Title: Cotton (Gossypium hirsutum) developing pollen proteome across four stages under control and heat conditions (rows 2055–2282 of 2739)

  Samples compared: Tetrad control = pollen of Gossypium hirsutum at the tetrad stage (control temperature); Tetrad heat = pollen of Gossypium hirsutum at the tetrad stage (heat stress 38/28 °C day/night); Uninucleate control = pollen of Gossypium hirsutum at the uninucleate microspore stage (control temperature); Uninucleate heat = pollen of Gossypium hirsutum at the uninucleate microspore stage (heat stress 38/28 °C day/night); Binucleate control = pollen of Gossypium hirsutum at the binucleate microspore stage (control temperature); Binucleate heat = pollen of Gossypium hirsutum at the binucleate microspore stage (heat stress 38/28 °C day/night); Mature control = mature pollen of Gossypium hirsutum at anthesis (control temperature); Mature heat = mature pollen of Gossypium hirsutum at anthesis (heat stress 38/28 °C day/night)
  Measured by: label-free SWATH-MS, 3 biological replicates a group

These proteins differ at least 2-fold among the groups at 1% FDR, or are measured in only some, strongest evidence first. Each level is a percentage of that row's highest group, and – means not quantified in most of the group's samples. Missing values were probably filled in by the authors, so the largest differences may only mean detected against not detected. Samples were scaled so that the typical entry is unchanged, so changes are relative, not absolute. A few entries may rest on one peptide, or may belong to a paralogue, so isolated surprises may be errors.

id,protein_name,Tetrad control,Tetrad heat,Uninucleate control,Uninucleate heat,Binucleate control,Binucleate heat,Mature control,Mature heat
LOC107953551,"28 kDa ribonucleoprotein, chloroplastic",100,93,93,33,58,43,24,31
LOC107908780,"NADH dehydrogenase [ubiquinone] iron-sulfur protein 8-B, mitochondrial",40,34,41,36,40,34,100,82
LOC107918069,MFP1 attachment factor 1,100,72,23,30,28,32,28,25
LOC107935907,GBF-interacting protein 1-like,100,54,34,22,18,14,14,13
LOC107924516,"Outer envelope pore protein 37, chloroplastic",100,79,79,71,40,46,12,19
LOC107923925,"Pentatricopeptide repeat-containing protein At3g49240, mitochondrial",47,100,14,21,16,40,17,23
LOC107943554,"Endo-1,31,4-beta-D-glucanase",83,56,59,54,100,73,29,30
LOC107886209,"Chaperone protein ClpC1, chloroplastic",89,100,58,79,39,53,29,34
LOC107903771,2-isopropylmalate synthase,100,51,71,39,44,36,20,14
LOC107914526,Vacuolar-sorting receptor 1 isoform X2,29,45,67,52,58,51,86,100
LOC107955448,Deoxyhypusine hydroxylase,100,68,48,89,24,24,24,19
LOC107937699,N-terminal kinase-like protein isoform X3,10,31,18,11,37,27,100,88
LOC107945657,acetyl-CoA carboxytransferase,100,71,25,26,36,28,19,21
LOC107892129,Altered inheritance of mitochondria protein 32-like,82,100,67,79,52,33,33,17
LOC107954580,Proteasome subunit beta,65,35,100,46,41,32,28,22
A0A1U8IFW2,,38,24,27,26,37,33,100,79
LOC107958585,HMA domain-containing protein,48,37,38,31,85,90,75,100
LOC107954559,"Probable plastid-lipid-associated protein 11, chloroplastic",84,52,47,9,41,58,72,100
LOC107910553,Dihydrolipoyl dehydrogenase,75,56,41,41,49,47,89,100
LOC107926686,"Quinolinate synthase, chloroplastic",20,30,41,31,100,98,39,98
LOC107919928,Heat shock cognate protein 80,23,90,100,75,32,34,12,15
LOC107889602,60S ribosomal protein L12-3,100,45,59,52,28,26,14,27
LOC107934288,Eukaryotic translation initiation factor 3 subunit D,98,73,100,58,66,41,17,24
LOC107905809,"Alpha-1,4 glucan phosphorylase",100,27,57,25,11,18,48,65
LOC107954787,HMG-Y-related protein A,100,94,20,14,21,18,16,25
LOC107892018,Protein CASP,30,34,31,27,31,32,100,80
LOC107955298,Epidermal growth factor receptor substrate 15-like 1,76,50,50,41,19,12,100,66
LOC107923046,Exosome complex component RRP41 homolog,100,63,99,66,50,41,28,20
LOC107913939,Heat shock 70 kDa protein 14,30,60,37,42,32,40,100,97
A0A1U8IX63,,44,36,10,17,43,46,100,77
LOC107919968,Adenylyl cyclase-associated protein,72,50,100,77,69,55,22,32
LOC107896233,Ras-related protein RABD2a-like,28,30,53,51,92,99,93,100
LOC107895143,40S ribosomal protein S19-3,100,79,39,34,42,31,58,54
LOC107890563,Cytochrome b5,22,27,100,67,25,20,15,19
LOC107945997,"Probable glutamyl endopeptidase, chloroplastic",27,56,33,39,100,54,16,22
LOC107888854,Uridine kinase,69,100,54,53,40,37,24,28
LOC107907208,signal peptidase I,100,64,10,40,16,24,11,19
LOC107928242,(S)-ureidoglycine aminohydrolase cupin domain-containing protein,32,30,40,31,100,74,95,94
LOC107952892,Uncharacterized protein At1g03900,82,60,100,90,80,80,22,45
LOC107928430,Sm-like protein LSM36B,70,40,100,54,42,39,29,23
LTP3L,Non-specific lipid-transfer protein,100,53,82,68,91,35,14,13
FTL,Flowering locus T-like protein,28,33,100,47,61,41,11,13
LOC107957237,Selenoprotein F,42,43,35,53,32,41,100,96
LOC107908472,60S ribosomal protein L13a-4,25,100,45,56,16,27,11,26
LOC107939302,anthranilate phosphoribosyltransferase,34,47,64,100,28,22,28,25
LOC107903402,LOW QUALITY PROTEIN: proteasome activator subunit 4-like,14,67,16,42,54,57,100,91
LOC107959857,"50S ribosomal protein L12, chloroplastic",84,33,23,11,62,31,78,100
LOC107942733,glycerol-1-phosphatase,100,76,59,51,37,41,36,40
LOC107958279,"glucan endo-1,3-beta-D-glucosidase",24,14,13,13,100,22,15,98
LOC107888756,Guanosine deaminase,67,40,41,33,49,44,100,88
LOC107906763,Uncharacterized protein,33,81,34,66,36,59,85,100
LOC107958193,A-kinase anchor protein 17A isoform X1,47,36,37,27,14,13,100,89
LOC107953429,Coatomer subunit gamma,22,55,27,47,51,60,100,98
LOC107912053,Peroxidase,100,57,33,43,28,27,17,91
LOC107899649,V-type proton ATPase subunit G,26,14,44,34,44,100,28,38
LOC107924203,Cytochrome b5,35,47,100,75,84,84,28,25
LOC107923938,"Bifunctional D-cysteine desulfhydrase/1-aminocyclopropane-1-carboxylate deaminase, mitochondrial",44,35,56,53,100,88,47,23
LOC107919978,Fructose-bisphosphate aldolase,68,51,89,100,55,62,37,38
LOC107914878,NADH dehydrogenase [ubiquinone] 1 alpha subcomplex subunit 13,93,58,43,35,60,52,100,97
LOC107947044,V-type proton ATPase subunit E-like,90,30,100,63,78,48,28,40
LOC107889072,Asparagine synthetase [glutamine-hydrolyzing],25,20,38,60,41,58,77,100
LOC107886038,Mitochondrial import inner membrane translocase subunit,47,34,49,40,17,46,77,100
LOC107917577,"Calcium uptake protein, mitochondrial",17,17,37,25,13,33,100,91
LOC107887050,phosphopyruvate hydratase,57,63,90,100,69,76,36,38
LOC107942128,Histone deacetylase HDT1 isoform X2,36,47,100,60,49,45,19,19
LOC107899349,Universal stress protein PHOS32,100,72,16,58,55,53,34,33
LOC107918951,RING-type E3 ubiquitin transferase,91,100,45,85,35,14,42,13
LOC107944192,Phospholipid:diacylglycerol acyltransferase 1,17,46,12,26,61,41,87,100
LOC107931298,FAM10 family protein At4g22670 isoform X2,100,77,54,33,34,42,37,58
LOC107894049,"Succinate--CoA ligase [ADP-forming] subunit alpha, mitochondrial",64,35,46,49,40,52,88,100
LOC107937000,Squalene synthase,19,21,12,18,64,100,31,31
LOC107896491,"Nudix hydrolase 14, chloroplastic",69,76,100,89,46,35,66,10
A0A1U8KSH9,,67,41,39,31,44,36,97,100
LOC107928911,Vacuolar sorting protein 18,16,57,36,32,71,70,100,67
LOC107961265,Ribonuclease P protein subunit p25-like protein isoform X1,100,68,28,21,17,11,14,15
LOC107913967,Eukaryotic translation initiation factor 3 subunit D,35,30,52,26,41,24,100,97
LOC107928243,40S ribosomal protein S19-3,100,73,44,44,40,34,36,43
A0A1U8L9J4,,14,21,80,51,100,51,75,62
LOC107948228,Large ribosomal subunit protein mL46,100,65,35,31,32,51,18,61
LOC107889531,Exo-poly-alpha-D-galacturonosidase,72,42,47,32,100,48,35,27
LOC107920237,Ubiquitin carboxyl-terminal hydrolase,60,78,100,100,54,44,27,23
LOC107934016,Glyoxylate/succinic semialdehyde reductase 1,43,18,100,65,37,38,27,13
LOC107937420,Leucine carboxyl methyltransferase 1 homolog,12,22,15,33,47,49,100,92
D2D324,Isocitrate dehydrogenase [NADP],53,39,100,76,99,98,50,48
LOC107957810,Glucose-6-phosphate isomerase,26,35,52,79,100,85,33,49
LOC107904667,Eukaryotic peptide chain release factor GTP-binding subunit ERF3A isoform X1,25,24,56,93,100,96,59,54
LOC107946222,Uncharacterized protein At4g28440,100,63,54,40,37,35,43,45
LOC107920007,Secretory carrier-associated membrane protein,46,100,73,89,35,51,26,21
LOC107900963,Nucleolin 1,56,100,30,18,32,19,54,13
LOC107941442,Chaperone protein ClpB1,33,100,42,60,41,69,56,11
LOC121202994,PB1 domain-containing protein,100,57,22,21,23,34,23,12
LOC107904061,Mitochondrial outer membrane protein porin of 36 kDa,100,85,37,37,51,53,75,73
LOC107928143,Peptidyl-prolyl cis-trans isomerase,98,89,100,58,50,40,17,46
LOC107933394,Non-specific lipid transfer protein GPI-anchored 1,58,43,48,100,43,27,28,13
LOC107892242,Ras-related protein RABB1b,27,23,36,43,76,100,31,23
LOC107949661,Co-chaperone protein p23,65,64,100,63,29,51,25,41
LOC107913777,Urease accessory protein G,100,80,57,41,30,22,27,25
LOC107906349,Calcium-transporting ATPase,32,14,23,21,20,11,84,100
LOC107933487,AP-4 complex subunit epsilon,37,52,28,32,42,44,100,96
LOC107891322,Uncharacterized protein,100,65,24,16,34,17,25,37
LOC107891943,Enhancer of mRNA-decapping protein 4,47,65,100,81,27,38,44,60
LOC107912346,Zinc finger BED domain-containing protein DAYSLEEPER isoform X2,27,100,75,69,22,42,13,33
LOC107957395,S12,81,73,27,29,29,29,100,87
A0A1U8IWW2,,100,59,61,50,37,19,38,21
LOC107913776,DNA replication licensing factor MCM3,50,100,23,20,13,14,22,20
LOC107911820,chorismate mutase,100,68,63,51,21,16,33,12
E7CQZ7,MFP,25,62,48,90,58,100,82,71
LOC107924256,Bromodomain-containing protein 4,58,52,71,41,17,19,100,39
LOC107889621,40S ribosomal protein S18,100,98,43,50,40,39,55,50
LOC107926324,Ras-related protein RABH1b,64,47,100,91,100,97,32,31
LOC107901760,Hypoxanthine phosphoribosyltransferase,100,76,53,41,44,40,26,35
A0A1U8M2Z4,,85,45,23,16,54,15,57,100
LOC107926815,Flowering locus K homology domain isoform X1,100,75,52,30,24,15,12,12
LOC107950764,Acyl carrier protein,100,43,42,38,30,17,40,15
LOC107962112,DNA-directed RNA polymerases IV and V subunit 4,100,39,26,27,17,22,71,95
A0A1U8HWI4,,100,68,84,66,46,34,17,59
LOC107886061,Acyl-coenzyme A oxidase,23,25,61,100,62,66,97,86
LOC107889126,Heat shock 70 kDa protein 15,32,82,65,56,40,32,68,100
LOC107889230,DnaJ protein homolog,34,56,70,92,37,46,91,100
LOC107899466,Translin,100,92,21,47,44,41,40,43
LOC107908578,"LL-diaminopimelate aminotransferase, chloroplastic isoform X2",100,72,66,63,70,60,36,32
LOC107911579,Cysteine synthase,97,60,38,34,38,50,98,100
LOC107959722,ribose-phosphate diphosphokinase,75,83,100,89,83,75,29,38
LOC107887316,Malignant T-cell-amplified sequence 1 homolog,100,60,54,46,35,33,38,40
LOC107890863,dihydropyrimidine dehydrogenase (NADP(+)),42,39,55,42,59,52,100,88
LOC107959632,"DEAD-box ATP-dependent RNA helicase 53, mitochondrial",100,95,26,22,39,27,29,53
LOC107930391,Nuclear mitotic apparatus protein 1 isoform X1,55,85,37,55,13,51,100,35
LOC107953541,LOW QUALITY PROTEIN: FKBP12-interacting protein of 37 kDa,100,77,37,40,23,14,37,34
LOC107935612,phosphopyruvate hydratase,50,42,36,39,32,45,93,100
LOC107896585,Uncharacterized protein isoform X4,12,30,100,68,31,74,94,75
A0A1U8JHP4,,99,100,90,66,87,79,15,25
A0A1U8MSU2,,34,39,33,44,81,85,100,66
LOC107893932,Mitochondrial proton/calcium exchanger protein,35,79,44,100,37,15,43,53
LOC107959013,Exosome complex component RRP41-like,92,73,100,75,45,34,18,17
LOC107951589,Dihydrolipoyl dehydrogenase,55,38,31,34,40,30,91,100
LOC107909031,"Porphobilinogen deaminase, chloroplastic",52,29,40,37,100,52,27,22
A0A1U8P4R8,,100,59,51,29,24,24,29,33
LOC107916292,Aminoacyl tRNA synthase complex-interacting multifunctional protein 1 isoform X1,100,80,82,72,36,38,42,44
LOC107954150,"Probable N-acetyl-gamma-glutamyl-phosphate reductase, chloroplastic",87,73,100,94,71,78,46,25
LOC107920323,COP9 signalosome complex subunit 6,56,45,83,100,89,94,43,27
LOC107925529,Secoisolariciresinol dehydrogenase,100,70,48,55,17,19,20,17
LOC107933306,"Translocase of chloroplast 159, chloroplastic",20,99,14,18,23,18,22,100
LOC107947944,OVARIAN TUMOR DOMAIN-containing deubiquitinating enzyme 5,100,91,55,62,42,42,27,45
LOC107957569,COP9 signalosome complex subunit 4,32,45,61,72,68,86,74,100
LOC107919533,65-kDa microtubule-associated protein 1-like,47,100,51,44,41,46,22,46
LOC107936241,Malate dehydrogenase,93,58,87,70,68,100,32,39
LOC107941996,leucine--tRNA ligase,31,81,90,87,94,86,100,100
LOC107923929,Glucosidase II subunit alpha,47,75,45,40,35,42,100,75
LOC107901547,Esterase YitV,100,72,53,48,98,52,45,31
LOC107887161,"3,4-dihydroxy-2-butanone kinase isoform X1",52,64,87,97,90,100,37,36
A0A1U8K2K0,,100,96,19,16,22,58,59,97
LOC107898984,glycine--tRNA ligase,40,74,100,83,71,76,38,46
LOC107925917,Probable eukaryotic translation initiation factor 5-1,30,45,25,43,34,39,100,98
LOC107911628,Ras-related protein Rab11A,54,28,53,72,95,100,28,29
A0A1U8N9X9,,13,84,58,84,37,100,95,80
LOC107949142,40S ribosomal protein S6,28,62,27,41,45,36,100,97
LOC107962028,peptidylprolyl isomerase,100,63,50,44,46,41,25,28
LOC107963675,Serine-rich adhesin for platelets,100,83,50,41,31,33,71,24
LOC107949182,plant cystathionine gamma-synthase,40,54,57,70,100,84,28,20
LOC107909608,Pyruvate dehydrogenase E1 component subunit alpha,60,41,48,44,54,49,89,100
LOC107942082,L-lactate dehydrogenase,100,79,85,66,52,57,31,27
LOC107943632,Mitochondrial import inner membrane translocase subunit,100,59,41,31,47,55,74,64
LOC107940310,"Succinate dehydrogenase subunit 5, mitochondrial",70,52,50,35,59,50,100,95
LOC107901644,protein-serine/threonine phosphatase,58,41,42,35,43,50,87,100
LOC107910311,Cytochrome b5,42,20,100,73,15,13,13,72
LTP8,Non-specific lipid-transfer protein,62,37,100,48,75,35,18,19
LOC107906470,"ADP,ATP carrier protein",22,44,25,49,55,78,100,80
A0A1U8LTS8,,21,29,38,58,54,41,95,100
LOC107939587,non-specific serine/threonine protein kinase,23,16,30,23,15,19,100,85
A0A1U8M937,,48,40,54,12,48,15,100,53
LOC107935017,Polyadenylate-binding protein,100,58,47,40,26,16,24,22
LOC107960024,UDP-glucose iridoid glucosyltransferase,49,100,66,76,49,53,42,15
LOC107939311,"Triose phosphate/phosphate translocator, non-green plastid, chloroplastic isoform X2",100,34,17,52,36,68,32,46
LOC107946885,Protein MEI2-like 1,68,56,77,54,36,18,22,100
LOC107919834,Polyadenylate-binding protein RBP45C-like,100,48,51,26,38,24,51,55
LOC107905725,Catalase,35,34,53,59,64,66,86,100
LOC107961824,Ornithine aminotransferase,28,26,52,71,86,87,100,92
LOC107936146,60S ribosome subunit biogenesis protein NIP7 homolog,100,75,33,43,27,22,25,19
LOC107959377,Flagellar radial spoke protein 5 isoform X1,100,88,30,44,31,36,23,19
LOC107886527,Eukaryotic translation initiation factor 4B2,100,49,42,30,13,32,42,55
LOC107917920,Polyadenylate-binding protein,48,37,42,46,35,38,90,100
LOC107926839,AT-hook motif nuclear-localized protein,100,52,36,27,16,18,14,23
LOC107939671,isoleucine--tRNA ligase,18,79,46,88,100,89,55,52
LOC107916112,procollagen-proline 4-dioxygenase,74,66,61,47,36,38,94,100
LOC107927491,Probable transcription factor PosF21,100,67,53,38,27,24,29,41
A0A1U8KRA6,,100,62,76,57,39,36,46,31
LOC107888387,Transmembrane 9 superfamily member,28,100,38,46,24,40,71,36
LOC107958208,Protein FREE1,41,33,26,21,30,33,47,100
A0A1U8PGL5,,25,14,76,64,94,100,48,52
LOC107945930,Probable inactive purple acid phosphatase 29,57,36,76,46,90,55,100,96
LOC107938693,UTP-monosaccharide-1-phosphate uridylyltransferase,37,39,53,55,59,68,97,100
LOC107963736,Phosphoglycolate phosphatase,19,30,21,45,100,69,90,89
LOC107907252,26S proteasome regulatory subunit 8 homolog A,75,76,100,82,54,60,32,36
LOC107897761,Stem-specific protein TSJT1,42,36,80,53,40,39,76,100
LOC107949056,phosphoribosylaminoimidazole carboxylase,19,26,23,21,37,42,81,100
LOC107930369,Ketol-acid reductoisomerase,64,100,85,87,86,98,40,41
I1T4R1,Sucrose synthase,14,60,42,79,70,100,26,26
LOC107928203,60S acidic ribosomal protein P2A,100,74,40,30,48,29,42,40
LOC107891898,Electron transfer flavoprotein subunit beta,28,21,76,100,43,64,38,72
LOC107932587,60S ribosomal protein L26-1,59,100,20,39,38,37,60,56
LOC107930396,Inositol-1-monophosphatase,29,32,41,42,100,55,29,38
LOC107955246,Uncharacterized protein isoform X1,100,84,57,72,37,52,19,27
LOC107906083,Acetyltransferase component of pyruvate dehydrogenase complex,37,41,54,44,47,34,100,93
A0A1U8LPN2,,100,93,45,47,45,41,74,56
LOC107929129,U4/U6 small nuclear ribonucleoprotein PRP4-like protein,100,81,51,60,26,23,29,40
LOC107943054,Dynamin-related protein 1E,84,100,32,45,43,67,24,28
LOC107898883,Serine/threonine-protein phosphatase,25,17,46,41,24,22,71,100
LOC107919999,Patellin-3,36,61,18,20,41,48,100,81
LOC107908489,Uncharacterized protein isoform X1,25,36,66,57,100,84,98,67
LOC107942481,Eukaryotic translation initiation factor,36,34,48,35,46,45,77,100
A0A1U8NUQ1,,41,100,24,64,35,24,55,38
LOC107904452,superoxide dismutase,100,49,96,57,59,81,31,33
LOC107922107,Uncharacterized protein,89,73,80,42,56,49,100,15
LOC107958296,Plant UBX domain-containing protein 4,100,50,51,50,36,31,18,26
LOC107910684,Small nuclear ribonucleoprotein Sm D3,100,51,80,42,33,26,41,47
LOC107959489,Clathrin interactor EPSIN 1,60,100,58,44,50,49,25,19
A0A1U8MBJ6,,14,16,20,22,19,22,100,73
LOC107903886,"Probable acyl-activating enzyme 16, chloroplastic isoform X1",24,53,100,65,25,21,32,19
LOC107892347,Thioredoxin H2,20,14,80,33,100,53,54,86
LOC107962783,"4-hydroxy-3-methylbut-2-en-1-yl diphosphate synthase (Ferredoxin), chloroplastic isoform X2",62,100,86,88,49,52,34,37
LOC107905259,P-type Ca(2+) transporter,19,45,61,100,92,100,23,19
LOC107947320,DnaJ homolog subfamily C member 17,100,52,32,26,35,18,70,48
LOC107947132,glycerate dehydrogenase,23,41,37,23,19,25,100,75
A0A1U8PJK4,,82,81,100,76,47,40,27,31
LOC107924312,Nuclear transport factor 2 isoform X2,100,88,64,56,45,28,75,75
LOC107953877,"NADH dehydrogenase [ubiquinone] iron-sulfur protein 7, mitochondrial",63,44,27,40,46,52,100,76
LOC107955358,Heat shock 70 kDa protein 17,34,65,100,41,40,42,53,26
LOC107942449,"Protein TOC75-3, chloroplastic",57,100,32,45,57,51,46,42